Cell-surface glycoproteins across eight human B-ALL cell lines and an EBV-transformed B lymphoblastoid line (1 to 151 of 1823)

Surface glycoproteins on living cells were oxidized and biotinylated through their sugar groups, captured on neutravidin beads and identified by label-free mass spectrometry. The panel covers B-cell acute lymphoblastic leukaemia lines of several genetic subtypes: MLL-rearranged lines such as SEM, RS4;11 and KOPN-8, and Philadelphia-positive lines such as SUP-B15 and BV-173. An EBV-immortalized B lymphoblastoid line is included as a mature B-cell comparison. The study used this panel to pick surface targets for CAR-T therapy in B-ALL that has escaped CD19-directed treatment.

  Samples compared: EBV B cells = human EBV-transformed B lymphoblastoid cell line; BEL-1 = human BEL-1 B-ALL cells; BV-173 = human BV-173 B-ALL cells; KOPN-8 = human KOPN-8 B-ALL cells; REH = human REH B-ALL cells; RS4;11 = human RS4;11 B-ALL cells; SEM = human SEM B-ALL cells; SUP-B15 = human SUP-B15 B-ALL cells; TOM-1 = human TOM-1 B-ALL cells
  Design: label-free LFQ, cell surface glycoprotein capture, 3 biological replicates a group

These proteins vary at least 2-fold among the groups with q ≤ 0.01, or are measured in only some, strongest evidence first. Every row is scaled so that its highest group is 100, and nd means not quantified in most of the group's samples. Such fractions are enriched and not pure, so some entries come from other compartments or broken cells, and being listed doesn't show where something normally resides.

Gene name	Protein id	Protein name	EBV B cells	BEL-1	BV-173	KOPN-8	REH	RS4;11	SEM	SUP-B15	TOM-1
PTPRF	P10586	Receptor-type tyrosine-protein phosphatase F	<1	<1	<1	<1	100	10	<1	29	<1
MME	P08473	Neprilysin	<1	<1	2	3	100	<1	<1	4	23
PECAM1	P16284	Platelet endothelial cell adhesion molecule	2	<1	<1	<1	nd	<1	22	56	100
PROM1	O43490	Prominin-1	<1	15	<1	<1	<1	<1	100	2	<1
FLT3	P36888	Receptor-type tyrosine-protein kinase FLT3	<1	10	1	2	9	<1	100	2	8
MCAM	P43121	Cell surface glycoprotein MUC18	4	26	<1	<1	<1	40	2	100	15
PTPRK	Q15262	Receptor-type tyrosine-protein phosphatase kappa	<1	<1	<1	<1	100	<1	2	nd	<1
ITGA2	P17301	Integrin alpha-2	<1	<1	2	<1	<1	2	100	25	55
NLGN4X/NLGN4Y	Q8N0W4	Neuroligin-4, X-linked	<1	2	nd	<1	<1	<1	100	3	<1
DSG2	Q14126	Desmoglein-2	11	<1	<1	nd	100	<1	11	nd	<1
PLXNC1	O60486	Plexin-C1	10	17	<1	100	7	<1	79	31	23
ITGA6	P23229	Integrin alpha-6	nd	<1	19	<1	<1	3	5	5	100
ROBO1	Q9Y6N7	Roundabout homolog 1	24	<1	<1	<1	<1	26	100	1	<1
ADGRL3	Q9HAR2	Adhesion G protein-coupled receptor L3	<1	<1	nd	<1	<1	nd	100	<1	nd
CD109	Q6YHK3	CD109 antigen	<1	<1	nd	<1	27	<1	<1	<1	100
PLXND1	Q9Y4D7	Plexin-D1	<1	15	23	3	67	44	3	100	79
TENM4	Q6N022	Teneurin-4	<1	<1	<1	<1	87	1	11	100	3
ATP1B1	P05026	Sodium/potassium-transporting ATPase subunit beta-1	100	<1	nd	nd	5	4	7	6	<1
SYT1	P21579	Synaptotagmin-1	<1	2	9	5	<1	<1	100	1	<1
MELTF	P08582	Melanotransferrin	21	1	nd	21	4	8	<1	<1	100
IGF1R	P08069	Insulin-like growth factor 1 receptor	<1	100	22	5	59	32	70	11	35
SEMA7A	O75326	Semaphorin-7A	100	<1	nd	<1	nd	<1	nd	nd	nd
NEO1	Q92859	Neogenin	<1	<1	26	<1	100	4	25	52	78
ENTPD1	P49961	Ectonucleoside triphosphate diphosphohydrolase 1	100	<1	nd	<1	nd	nd	<1	<1	10
PTK7	Q13308	Inactive tyrosine-protein kinase 7	<1	24	11	<1	56	27	24	91	100
TPBG	Q13641	Trophoblast glycoprotein	<1	<1	6	<1	nd	nd	48	100	4
MYO1G	B0I1T2	Unconventional myosin-Ig	100	4	7	43	30	4	5	<1	3
HLA-DQB1	P01920	HLA class II histocompatibility antigen, DQ beta 1 chain	100	2	<1	7	<1	<1	<1	11	5
PTPRC	P08575	Receptor-type tyrosine-protein phosphatase C	25	91	<1	100	75	<1	52	3	<1
NECTIN2	Q92692	Nectin-2	<1	10	<1	9	50	48	<1	97	100
LY75	O60449	Lymphocyte antigen 75	100	3	45	27	23	31	25	<1	96
TRPV2	Q9Y5S1	Transient receptor potential cation channel subfamily V member 2	100	12	2	43	47	9	21	<1	<1
ANPEP	P15144	Aminopeptidase N	<1	<1	11	<1	nd	<1	100	nd	9
CD38	P28907	ADP-ribosyl cyclase/cyclic ADP-ribose hydrolase 1	6	11	<1	59	100	30	7	20	19
ITGA5	P08648	Integrin alpha-5	<1	14	19	4	7	14	18	36	100
PAN3	Q58A45	PAN2-PAN3 deadenylation complex subunit PAN3	<1	6	2	4	<1	<1	100	<1	3
ITGB7	P26010	Integrin beta-7	55	<1	<1	99	16	35	100	<1	nd
PTGFRN	Q9P2B2	Prostaglandin F2 receptor negative regulator	32	<1	<1	<1	nd	100	nd	12	<1
PTPRG	P23470	Receptor-type tyrosine-protein phosphatase gamma	9	<1	4	<1	100	56	84	29	8
TRHDE	Q9UKU6	Thyrotropin-releasing hormone-degrading ectoenzyme	<1	<1	nd	<1	nd	nd	100	<1	<1
CD48	P09326	CD48 antigen	100	26	nd	7	2	19	<1	nd	20
ITGAL	P20701	Integrin alpha-L	36	6	40	51	<1	<1	100	1	18
PTPRE	P23469	Receptor-type tyrosine-protein phosphatase epsilon	nd	<1	1	24	1	<1	1	100	12
FLT4	P35916	Vascular endothelial growth factor receptor 3	nd	nd	<1	<1	nd	<1	<1	<1	100
TENM3	Q9P273	Teneurin-3	12	<1	7	<1	<1	100	28	2	<1
KCNN4	O15554	Intermediate conductance calcium-activated potassium channel protein 4	100	<1	10	nd	13	6	17	65	20
RTN4R	Q9BZR6	Reticulon-4 receptor	nd	<1	<1	nd	100	<1	nd	<1	<1
EPHB4	P54760	Ephrin type-B receptor 4	<1	<1	7	<1	100	15	6	29	60
CACHD1	Q5VU97	VWFA and cache domain-containing protein 1	nd	2	<1	4	5	100	11	17	4
SIT1	Q9Y3P8	Signaling threshold-regulating transmembrane adapter 1	8	1	<1	61	<1	4	100	nd	<1
CD44	P16070	CD44 antigen	85	nd	34	100	<1	44	71	10	nd
MRC2	Q9UBG0	C-type mannose receptor 2	<1	<1	40	<1	24	5	100	10	48
PCDH10	Q9P2E7	Protocadherin-10	nd	nd	<1	100	<1	nd	nd	<1	nd
FZD2	Q14332	Frizzled-2	<1	11	5	3	72	100	10	33	31
PLXNA1	Q9UIW2	Plexin-A1	23	12	<1	<1	100	19	22	40	36
RECK	O95980	Reversion-inducing cysteine-rich protein with Kazal motifs	<1	<1	nd	nd	100	15	nd	nd	<1
PCCA	P05165	Propionyl-CoA carboxylase alpha chain, mitochondrial	32	14	67	8	100	47	23	49	<1
ITGB2	P05107	Integrin beta-2	73	8	35	51	4	1	100	3	19
CACNA2D1	P54289	Voltage-dependent calcium channel subunit alpha-2/delta-1	100	<1	nd	<1	2	<1	<1	nd	nd
SDK2	Q58EX2	Protein sidekick-2	<1	<1	<1	nd	<1	<1	<1	56	100
NRP1	O14786	Neuropilin-1	nd	nd	2	nd	2	<1	<1	16	100
LAIR1	Q6GTX8	Leukocyte-associated immunoglobulin-like receptor 1	6	<1	31	10	100	13	16	45	57
BST2	Q10589	Bone marrow stromal antigen 2	100	51	<1	88	35	2	3	nd	87
LGALS1	P09382	Galectin-1	100	4	<1	27	6	3	52	nd	2
ENG	P17813	Endoglin	<1	1	12	3	13	14	10	100	17
CSPG4	Q6UVK1	Chondroitin sulfate proteoglycan 4	<1	<1	nd	100	nd	nd	nd	nd	nd
PCDH9	Q9HC56	Protocadherin-9	nd	4	<1	100	20	1	<1	1	nd
ITGAV	P06756	Integrin alpha-V	34	3	<1	4	nd	4	100	9	<1
MFGE8	Q08431	Lactadherin	<1	29	13	6	23	16	21	11	100
IGSF3	O75054	Immunoglobulin superfamily member 3	28	5	<1	6	100	8	59	5	1
CADM4	Q8NFZ8	Cell adhesion molecule 4	nd	12	nd	6	100	65	16	<1	9
ADCY9	O60503	Adenylate cyclase type 9	<1	34	19	5	74	33	100	29	76
ITGA1	P56199	Integrin alpha-1	100	nd	<1	<1	nd	nd	<1	<1	<1
PTPN11	Q06124	Tyrosine-protein phosphatase non-receptor type 11	<1	3	1	<1	1	<1	100	3	30
EPHB2	P29323	Ephrin type-B receptor 2	nd	<1	nd	<1	100	<1	<1	nd	nd
SLC44A1	Q8WWI5	Choline transporter-like protein 1	8	38	2	77	100	48	78	31	1
ADCY6	O43306	Adenylate cyclase type 6	nd	6	7	<1	20	24	100	97	86
PDGFRB	P09619	Platelet-derived growth factor receptor beta	<1	9	34	<1	31	72	100	16	11
CCR7	P32248	C-C chemokine receptor type 7	100	<1	nd	1	nd	nd	nd	nd	nd
IL7R	P16871	Interleukin-7 receptor subunit alpha	<1	15	nd	4	100	32	13	17	<1
IL3RA	P26951	Interleukin-3 receptor subunit alpha	74	4	5	35	<1	2	22	2	100
ATP1A3	P13637	Sodium/potassium-transporting ATPase subunit alpha-3	<1	28	50	4	100	27	20	nd	23
MILR1	Q7Z6M3	Allergin-1	<1	2	3	11	100	1	5	9	12
SAMHD1	Q9Y3Z3	Deoxynucleoside triphosphate triphosphohydrolase SAMHD1	50	4	4	100	nd	<1	16	3	1
PRNP	P04156	Major prion protein	4	10	nd	10	100	11	<1	nd	19
SLAMF1	Q13291	Signaling lymphocytic activation molecule	100	8	6	3	nd	41	48	<1	nd
SLC7A2	P52569	Cationic amino acid transporter 2	40	<1	1	<1	3	100	40	5	2
CYBB	P04839	NADPH oxidase 2	100	<1	<1	nd	16	nd	nd	nd	7
FGFR1	P11362	Fibroblast growth factor receptor 1	<1	<1	<1	<1	42	<1	<1	<1	100
CD72	P21854	B-cell differentiation antigen CD72	<1	19	3	49	7	7	57	23	100
LRRC4B	Q9NT99	Leucine-rich repeat-containing protein 4B	nd	nd	nd	nd	100	<1	nd	nd	<1
ZAP70	P43403	Tyrosine-protein kinase ZAP-70	<1	100	4	10	nd	5	7	<1	1
EPHA3	P29320	Ephrin type-A receptor 3	<1	nd	nd	<1	<1	100	<1	<1	nd
CDH2	P19022	Cadherin-2	nd	nd	nd	<1	nd	100	78	3	4
ELFN2	Q5R3F8	Protein phosphatase 1 regulatory subunit 29	nd	nd	<1	nd	1	8	<1	100	20
CD70	P32970	CD70 antigen	100	13	nd	8	22	4	10	1	nd
MYO1B	O43795	Unconventional myosin-Ib	<1	2	75	2	42	53	100	9	7
HLA-DPB1	P04440	HLA class II histocompatibility antigen, DP beta 1 chain	100	2	2	1	59	5	5	11	7
HLA-DPA1	P20036	HLA class II histocompatibility antigen, DP alpha 1 chain	100	<1	<1	<1	91	4	1	15	8
LILRB1	Q8NHL6	Leukocyte immunoglobulin-like receptor subfamily B member 1	100	43	5	2	9	2	2	2	29
CR2	P20023	Complement receptor type 2	100	<1	nd	nd	nd	nd	nd	nd	nd
CD33	P20138	Myeloid cell surface antigen CD33	<1	nd	100	15	3	nd	3	<1	15
FAS	P25445	Tumor necrosis factor receptor superfamily member 6	100	4	6	11	12	1	4	4	3
ADGRE2	Q9UHX3	Adhesion G protein-coupled receptor E2	30	nd	1	12	16	1	19	4	100
NT5E	P21589	5'-nucleotidase	11	nd	nd	33	11	100	nd	<1	74
ELFN1	P0C7U0	Protein ELFN1	nd	nd	21	<1	100	1	<1	28	1
LMAN1	P49257	Protein ERGIC-53	41	4	100	<1	15	21	23	64	57
CD53	P19397	Leukocyte surface antigen CD53	22	44	10	100	23	17	63	26	2
CD37	P11049	Leukocyte antigen CD37	100	2	nd	7	3	nd	nd	nd	<1
C2CD5	Q86YS7	C2 domain-containing protein 5	3	1	17	2	53	7	64	100	51
HSPB1	P04792	Heat shock protein beta-1	6	92	65	5	2	12	47	59	100
SYK	P43405	Tyrosine-protein kinase SYK	11	100	nd	41	5	5	5	3	2
EFNB1	P98172	Ephrin-B1	2	2	11	7	100	6	13	12	40
FLNB	O75369	Filamin-B	4	5	100	43	3	11	11	88	91
PODXL	O00592	Podocalyxin	1	26	4	22	25	45	11	100	45
ENPP1	P22413	Ectonucleotide pyrophosphatase/phosphodiesterase family member 1	nd	nd	<1	100	1	4	12	4	nd
IRF4	Q15306	Interferon regulatory factor 4	100	<1	3	4	nd	7	2	4	<1
EHD1	Q9H4M9	EH domain-containing protein 1	100	7	1	24	2	3	<1	1	7
GPC4	O75487	Glypican-4	nd	nd	nd	nd	100	<1	nd	nd	nd
NRCAM	Q92823	Neuronal cell adhesion molecule	100	<1	nd	1	nd	nd	14	nd	nd
MAN1A1	P33908	Mannosyl-oligosaccharide 1,2-alpha-mannosidase IA	4	nd	18	<1	<1	nd	<1	20	100
KIRREL1	Q96J84	Kin of IRRE-like protein 1	nd	13	8	1	63	8	30	10	100
P2RX7	Q99572	P2X purinoceptor 7	5	23	nd	<1	13	10	21	50	100
DOCK11	Q5JSL3	Dedicator of cytokinesis protein 11	1	10	6	3	1	4	14	100	35
SLC8A1	P32418	Sodium/calcium exchanger 1	<1	nd	nd	nd	24	16	85	100	nd
LRP6	O75581	Low-density lipoprotein receptor-related protein 6	7	2	16	10	62	100	53	24	67
ITGA9	Q13797	Integrin alpha-9	nd	nd	<1	nd	nd	2	2	100	nd
ADGRE5	P48960	Adhesion G protein-coupled receptor E5	21	16	26	13	19	3	21	29	100
ESAM	Q96AP7	Endothelial cell-selective adhesion molecule	49	30	nd	nd	1	22	2	78	100
NPC1	O15118	NPC intracellular cholesterol transporter 1	5	4	92	1	2	19	7	100	47
TGOLN2	O43493	Trans-Golgi network integral membrane protein 2	8	12	34	5	2	5	39	100	21
P2RY11	Q96G91	P2Y purinoceptor 11	<1	<1	4	2	nd	2	100	7	11
ASS1	P00966	Argininosuccinate synthase	1	13	67	5	10	23	1	100	5
SLC39A6	Q13433	Zinc transporter ZIP6	4	9	100	17	57	10	63	82	63
TSPAN14	Q8NG11	Tetraspanin-14	3	20	9	12	100	62	35	19	12
NEGR1	Q7Z3B1	Neuronal growth regulator 1	nd	18	nd	nd	100	<1	nd	nd	26
NECTIN3	Q9NQS3	Nectin-3	nd	nd	nd	nd	nd	<1	100	nd	nd
NECTIN1	Q15223	Nectin-1	6	23	2	37	3	22	100	16	98
ABCA1	O95477	Phospholipid-transporting ATPase ABCA1	nd	1	2	<1	2	100	nd	<1	nd
IL17RA	Q96F46	Interleukin-17 receptor A	2	53	23	43	7	48	100	35	6
LILRB4	Q8NHJ6	Leukocyte immunoglobulin-like receptor subfamily B member 4	100	nd	4	12	nd	10	nd	2	12
CD9	P21926	CD9 antigen	<1	12	14	nd	3	100	7	14	nd
SEMA4A	Q9H3S1	Semaphorin-4A	9	3	4	22	12	2	25	2	100
ANTXR2	P58335	Anthrax toxin receptor 2	2	nd	4	7	2	<1	7	26	100
IL18R1	Q13478	Interleukin-18 receptor 1	100	nd	nd	nd	nd	nd	nd	<1	nd
DOCK10	Q96BY6	Dedicator of cytokinesis protein 10	22	9	2	100	10	8	27	8	4
BCAM	P50895	Basal cell adhesion molecule	nd	20	nd	2	100	32	nd	nd	nd
NCAM1	P13591	Neural cell adhesion molecule 1	<1	nd	nd	nd	nd	100	1	nd	nd
CD96	P40200	T-cell surface protein tactile	nd	34	18	1	nd	14	100	7	6
CDH4	P55283	Cadherin-4	nd	nd	nd	nd	nd	1	nd	77	100
ITGB5	P18084	Integrin beta-5	nd	nd	4	nd	nd	nd	100	4	2

Neprilysin (CD10) is highest in REH, a CD10-positive line. FLT3 and prominin-1 (CD133) are highest in the MLL-rearranged SEM line, and the lymphoblastoid line leads for HLA-DQ, CD39 (ENTPD1) and semaphorin-7A, in keeping with an activated mature B-cell phenotype. The glycan capture also retains some intracellular proteins, such as CDK2 and mitochondrial enzymes, so not every row is a surface protein.